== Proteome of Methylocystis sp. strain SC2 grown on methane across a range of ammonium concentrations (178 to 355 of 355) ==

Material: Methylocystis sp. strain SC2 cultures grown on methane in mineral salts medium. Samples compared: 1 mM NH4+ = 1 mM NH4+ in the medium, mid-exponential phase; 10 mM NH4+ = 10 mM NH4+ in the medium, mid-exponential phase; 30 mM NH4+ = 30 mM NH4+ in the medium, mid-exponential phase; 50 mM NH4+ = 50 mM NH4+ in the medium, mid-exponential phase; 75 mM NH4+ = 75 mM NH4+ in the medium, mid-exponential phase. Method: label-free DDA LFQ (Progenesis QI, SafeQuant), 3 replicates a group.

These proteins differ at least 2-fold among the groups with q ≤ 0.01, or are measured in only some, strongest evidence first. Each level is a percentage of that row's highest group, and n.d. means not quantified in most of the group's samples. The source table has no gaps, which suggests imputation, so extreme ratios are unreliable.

gene_name,protein_id,protein,1 mM NH4+,10 mM NH4+,30 mM NH4+,50 mM NH4+,75 mM NH4+
BN69_0020,J7QE36,O-succinylhomoserine sulfhydrylase,100,97,78,57,46
BN69_0380,J7QEP8,Aspartokinase,100,92,67,54,48
BN69_1688,J7Q4B2,"Efflux transporter, RND family, MFP subunit",100,71,57,39,41
aroA,J7Q3B3,3-phosphoshikimate 1-carboxyvinyltransferase,99,100,74,54,48
BN69_1078,J7Q3Z0,Lytic transglycosylase catalytic,33,33,53,76,100
SC2p1_01450,I4EAQ5,Phosphoenolpyruvate synthase,37,39,50,80,100
BN69_3319,J7QWI6,SmpA/OmlA domain-containing protein,100,90,70,55,48
BN69_2947,J7QS83,"DNA polymerase III, delta subunit",37,48,57,86,100
BN69_2876,J7Q9X3,Integral membrane sensor signal transduction histidine kinase,37,58,78,100,88
efp,J7QP44,Translation elongation factor P (EF-P),100,89,71,56,46
BN69_1341,J7Q890,"Putative SH3, pleckstrin-like and PDZ/DHR/GLGF domain-containing protein",44,55,67,84,100
BN69_2377,J7QQR8,Uncharacterized protein,48,43,56,76,100
BN69_3635,J7QJK6,Uncharacterized protein,30,39,57,94,100
htpG,J7QM64,Chaperone protein HtpG,100,79,60,49,48
prfA,J7QM51,Peptide chain release factor 1,100,98,76,59,48
BN69_1729,J7QSY3,GTP-binding protein TypA (Tyrosine phosphorylated protein A),100,88,67,52,47
BN69_0548,J7Q3L9,Coproporphyrinogen-III oxidase,31,30,62,100,76
BN69_1291,J7Q873,"Two component transcriptional regulator, winged helix family",49,51,60,77,100
BN69_2231,J7Q962,Pseudouridine synthase,100,76,59,50,47
BN69_2418,J7Q4S6,Peptide chain release factor 2,100,95,77,59,48
BN69_2454,J7QUQ9,Putative polyketide cyclase/dehydrase,44,49,58,77,100
prfC,J7QPU0,Peptide chain release factor 3,100,93,72,59,47
BN69_1790,J7QGX8,Alpha/beta hydrolase fold protein,100,77,65,53,41
aspS,J7QFW6,Aspartyl-tRNA synthetase,100,85,68,56,50
BN69_3181,J7QA89,ABC transporter family protein,41,50,61,82,100
BN69_0768,J7Q3R6,Uncharacterized protein,37,51,73,94,100
BN69_3631,J7QAT0,Patatin,33,37,65,99,100
BN69_1044,J7QR92,Dihydroneopterin aldolase,100,97,79,61,47
BN69_0419,J7QPP0,Outer membrane lipoprotein omp16 (Peptidoglycan-associated lipoprotein),57,50,54,74,100
BN69_3434,J7QWT3,Carbonic anhydrase,47,53,72,91,100
BN69_2261,J7Q974,Methylenetetrahydrofolate reductase,79,100,82,55,42
BN69_0386,J7Q761,"RNA methyltransferase, TrmH family, group 3",47,45,61,81,100
BN69_2564,J7QUY6,Uncharacterized protein,41,43,60,85,100
BN69_1046,J7Q7Y2,Flavoprotein,100,97,77,65,48
BN69_0622,J7QLQ9,Adenine specific DNA methyltransferase,26,93,16,16,100
SC2p2_01220,I4EBC2,Secretion protein HlyD family protein,42,71,96,99,100
BN69_3209,J7QWA4,Uncharacterized protein,100,81,65,52,45
BN69_2514,J7QUU7,Uncharacterized protein,39,45,51,67,100
BN69_2916,J7Q9Z6,Uncharacterized protein,43,49,65,91,100
BN69_2856,J7Q9W5,Uncharacterized protein,43,58,71,88,100
BN69_2571,J7Q9K7,Extracellular solute-binding protein family 3,41,66,97,92,100
BN69_2396,J7Q9E0,Uncharacterized protein,48,45,55,79,100
BN69_0140,J7QEA3,Metallo-beta-lactamase family protein,44,60,78,82,100
BN69_0012,J7QKQ5,Uncharacterized protein,40,38,50,75,100
avhB11,I4EB39,"Type IV secretory pathway protein, AvhB11",47,29,33,70,100
BN69_3412,J7QTD8,Uncharacterized protein,15,51,23,100,91
BN69_2392,J7QQT3,Uncharacterized protein,43,44,53,68,100
BN69_3064,J7QW24,"Pyridoxamine 5'-phosphate oxidase / oxidoreductase, NAD-dependent",40,46,79,92,100
BN69_2317,J7QQK9,Response regulator receiver protein,33,50,59,81,100
coxN,J7Q9G2,Cytochrome c oxidase subunit 1,47,93,100,93,100
BN69_1578,J7Q490,Uncharacterized protein,44,52,67,95,100
BN69_1516,J7Q8G5,Uncharacterized protein,56,42,55,77,100
BN69_1212,J7QMZ8,Uncharacterized protein,43,52,68,86,100
BN69_1365,J7QG90,Sulfur oxidation protein SoxZ,43,53,70,98,100
BN69_1090,J7QFT4,UTP-glucose-1-phosphate uridylyltransferase,100,86,68,57,48
BN69_2823,J7Q507,4a-hydroxytetrahydrobiopterin dehydratase,42,45,55,71,100
BN69_2579,J7QUZ9,von Willebrand factor type A,44,51,66,77,100
BN69_2239,J7QU72,"Efflux transporter, RND family, MFP subunit",100,61,50,44,39
BN69_0616,J7Q7F3,Hpt domain protein,42,43,58,88,100
BN69_3153,J7Q573,DEAD/DEAH box helicase domain protein,96,100,75,46,39
SC2p1_02050,I4EAW4,Uncharacterized protein,100,81,52,46,76
BN69_0914,J7QQX7,Nitrogen regulatory protein P-II,100,73,50,40,46
pdxA,J7Q941,4-hydroxythreonine-4-phosphate dehydrogenase,39,51,74,91,100
SC2p1_01430,I4EAQ3,Uncharacterized protein,50,41,43,73,100
BN69_2513,J7Q4U5,Di-heme cytochrome c peroxidase,100,72,54,43,43
BN69_1098,J7Q3Z4,Methyltransferase type 11,48,56,69,89,100
BN69_0361,J7Q750,"Type I secretion outer membrane protein, TolC family",100,91,70,57,50
atpD2,I4EAL5,ATP synthase subunit beta,39,54,76,100,100
queA,J7Q5G2,S-adenosylmethionine:tRNA ribosyltransferase-isomerase,100,87,62,52,37
BN69_3006,J7QA29,ChaC family protein,43,57,75,82,100
BN69_0440,J7QEV8,Uncharacterized protein,53,47,47,66,100
BN69_0170,J7QEB9,Peptidase S8 and S53 subtilisin kexin sedolisin,45,50,70,88,100
BN69_1426,J7Q8D5,Polyketide synthase,100,92,72,49,35
BN69_3542,J7QTN9,Putative polyketide cyclase/dehydrase,48,53,63,83,100
BN69_0408,J7Q3J0,Peptidase M48 Ste24p,46,48,58,72,100
BN69_1161,J7Q824,ErfK/YbiS/YcfS/YnhG family protein,78,100,99,62,43
BN69_0593,J7Q3M8,TonB-dependent receptor,94,100,84,64,46
BN69_2218,J7Q4M9,Uncharacterized protein,30,77,97,100,69
BN69_3580,J7QJH1,Heat shock protein Hsp20,100,80,59,48,60
BN69_3195,J7QIU7,Uncharacterized protein,44,53,68,95,100
BN69_2236,J7Q964,Rhodanese domain protein,100,64,63,59,48
BN69_1383,J7Q451,TonB-dependent receptor,50,62,77,100,84
BN69_2267,J7QQF5,Carbon starvation protein CstA,93,100,66,32,26
BN69_2752,J7QRN3,Uncharacterized protein,100,80,57,44,46
BN69_2070,J7QHD1,Putative ErfK/YbiS/YcfS/YnhG family protein,48,51,65,90,100
BN69_2160,J7QHH3,"DNA polymerase III, epsilon subunit",100,95,76,64,49
BN69_0425,J7QEV2,Uncharacterized protein,53,45,49,83,100
BN69_1211,J7Q843,Carbamoyltransferase,48,56,68,90,100
BN69_0962,J7QMI2,Putative lipase/esterase/thioesterase family lipase,46,52,59,82,100
lysA,J7QQJ7,Diaminopimelate decarboxylase,100,95,76,60,48
BN69_3647,J7QTY0,Uncharacterized protein,37,42,67,73,100
SC2p1_01110,I4EAM1,Uncharacterized protein,39,44,53,83,100
BN69_0488,J7Q3K7,L-sorbosone dehydrogenase,55,50,56,81,100
smc,J7Q544,Chromosome partition protein Smc,100,99,70,49,47
BN69_1295,J7QG50,"Phosphotransferase system, phosphocarrier protein HPr",100,99,74,53,43
BN69_2254,J7QU84,Beta-lactamase domain protein,100,66,52,46,41
BN69_0276,J7Q716,Uncharacterized protein,36,42,50,80,100
BN69_1757,J7QP68,MotA/TolQ/ExbB proton channel,58,39,59,100,78
BN69_1756,J7Q8Q2,Uncharacterized protein,57,41,55,100,87
BN69_2265,J7QHK8,Multicopper oxidase type 2,100,90,59,46,40
BN69_0783,J7Q3S2,N-acetylmuramoyl-L-alanine amidase,49,69,89,100,99
ybeY,J7QQV9,Endoribonuclease YbeY,47,57,85,86,100
thiC,J7QL70,Phosphomethylpyrimidine synthase,97,100,82,53,49
BN69_0735,J7QF99,Uncharacterized protein,90,100,74,52,39
BN69_2875,J7QIB7,"Two component transcriptional regulator, winged helix family",40,67,90,100,76
BN69_0149,J7QNX3,DEAD/DEAH box helicase domain protein,50,53,69,89,100
BN69_3395,J7QJ51,Uncharacterized protein,49,59,70,85,100
BN69_1163,J7Q407,ABC transporter related protein,98,100,80,63,50
BN69_2578,J7Q4V8,Uncharacterized protein,47,53,67,82,100
BN69_2860,J7QIB2,Tryptophanase,50,46,72,79,100
BN69_1795,J7QGY0,Uncharacterized protein,44,54,77,100,92
BN69_3243,J7Q591,Metallophosphoesterase,34,39,39,59,100
BN69_1392,J7QNB9,Monooxygenase FAD-binding,40,76,100,89,79
BN69_3080,J7QIN8,Peptidase U62 modulator of DNA gyrase,44,50,73,100,96
BN69_0340,J7QEM9,"RNA 2',3'-cyclic phosphodiesterase",44,47,71,89,100
BN69_0395,J7QEQ8,Lipolytic protein G-D-S-L family,38,46,49,88,100
BN69_0284,J7QP98,Thioredoxin domain-containing protein,48,54,66,81,100
BN69_0987,J7QMJ9,Uncharacterized protein,32,65,70,100,88
BN69_1360,J7QG87,Rhodanese domain protein,100,87,72,57,50
BN69_0613,J7Q3N2,DGQHR domain protein,34,61,71,100,82
BN69_0870,J7QFH2,Rhodanese domain protein,49,47,60,86,100
BN69_1709,J7QSW9,Hopanoid biosynthesis associated radical SAM protein HpnH,98,100,74,44,37
cnrA,J7Q4K8,Nickel and cobalt resistance protein CnrA,55,49,100,59,60
SC2p1_00080,I4EAB8,,35,43,46,71,100
BN69_2944,J7QVW4,Uncharacterized protein,50,41,54,100,67
BN69_2846,J7Q9W0,Acriflavin resistance protein,25,51,43,100,89
metK,J7QRP7,S-adenosylmethionine synthetase,49,52,71,84,100
BN69_0618,J7Q3N3,FAD-dependent pyridine nucleotide-disulfide oxidoreductase,45,46,55,82,100
BN69_1038,J7Q3Y2,Carboxymethylenebutenolidase (Dienelactonehydrolase),48,58,62,83,100
BN69_0535,J7QF05,Phosphate-selective porin O and P,50,52,68,81,100
BN69_2044,J7QTS7,Sodium/hydrogen exchanger,100,83,58,48,52
BN69_0213,J7Q3F1,Uncharacterized protein,100,66,39,26,26
BN69_3003,J7Q543,Uncharacterized protein,46,69,74,100,99
BN69_1389,J7QS33,Uncharacterized protein,44,100,97,65,47
BN69_1946,J7Q8X3,ABC transporter related protein,44,47,64,82,100
BN69_1945,J7QH72,Permease component of an ABC transporteur-like protein,44,43,56,81,100
BN69_0572,J7QLM8,Uncharacterized protein,100,69,47,50,58
BN69_2443,J7Q4T1,Secretion protein HlyD family protein,44,78,78,100,68
BN69_2444,J7QUQ2,"RND efflux system, outer membrane lipoprotein, NodT family",50,76,94,100,97
BN69_3633,J7Q5H2,Uncharacterized protein,50,48,68,92,100
BN69_1108,J7Q3Z6,Uncharacterized protein,100,73,44,45,38
BN69_0710,J7QF86,Uncharacterized protein,52,44,56,69,100
BN69_0374,J7QPI2,YdjC family protein,48,58,71,100,92
BN69_0476,J7Q7A4,SH3 type 3 domain protein,44,70,100,93,39
BN69_3490,J7QJB4,Uncharacterized protein,44,25,38,68,100
BN69_2745,J7QI64,Anti-sigma factor antagonist,53,38,42,76,100
BN69_1916,J7Q8W3,Uncharacterized protein,100,81,62,55,48
BN69_3237,J7QSX5,TolA protein,54,49,56,58,100
BN69_3116,J7QA67,Cobalamin (Vitamin B12) biosynthesis CbiG protein,47,57,75,100,87
BN69_1361,J7Q898,Extracellular solute-binding protein family 3,100,71,47,52,86
BN69_2221,J7Q958,ErfK/YbiS/YcfS/YnhG family protein,100,81,42,37,36
BN69_0444,J7QPR7,Uncharacterized protein,86,100,53,49,44
BN69_0776,J7Q7N1,"Molybdenum ABC transporter, periplasmic molybdate-binding protein",88,100,63,46,46
BN69_1340,J7QG76,TonB family protein,46,66,83,91,100
BN69_1362,J7QNA0,Putative cytochrome c protein,100,84,65,52,39
BN69_2190,J7QHI3,Putative outer-membrane immunogenic protein,100,68,57,48,71
dnaE,J7QP34,DNA-directed DNA polymerase,100,84,74,57,49
BN69_3343,J7Q5B1,Uncharacterized protein,48,69,83,100,74
BN69_1363,J7Q447,"PQQ-dependent dehydrogenase, methanol/ethanol family",100,76,37,49,75
BN69_2318,J7Q4Q6,Signal transduction histidine kinase,49,56,68,84,100
BN69_2559,J7QUY1,Ribulose-phosphate 3-epimerase,48,65,83,100,89
def,J7QQI6,Peptide deformylase,93,100,68,59,50
BN69_3122,J7QSM3,"Cobaltochelatase, CobN subunit",54,100,78,53,39
BN69_3299,J7QWH1,Uncharacterized protein,66,48,40,57,100
BN69_2549,J7QUX3,Uncharacterized protein,41,66,59,63,100
BN69_0212,J7QL18,Phasin,100,69,46,46,43
purE,J7QA98,N5-carboxyaminoimidazole ribonucleotide mutase,87,100,71,67,47
glnE,J7QVV0,Glutamate-ammonia-ligase adenylyltransferase,100,88,59,63,50
BN69_0022,J7QKR0,Cytochrome c family protein,100,92,71,54,41
pckA,J7Q3X6,Phosphoenolpyruvate carboxykinase,50,47,59,98,100
BN69_1800,J7QGY3,Uncharacterized protein,85,87,100,80,49
pmoB2,Q6MZ16,"Particulate methane monooxigenase subunit B, PmoB2 protein",76,75,100,75,45
BN69_1674,J7QST9,Alanine dehydrogenase,100,81,64,58,48
BN69_0355,J7QEN7,UspA domain protein,57,46,55,79,100
BN69_0013,J7Q3B1,Acetylornithine deacetylase,49,58,80,100,91
parB,I4EB24,Putative ParB-like (KorB) plasmid partition protein,100,68,41,53,59
BN69_1322,J7QN72,Uncharacterized protein,97,100,58,53,48
BN69_3071,J7QA51,Uncharacterized protein,100,91,77,67,50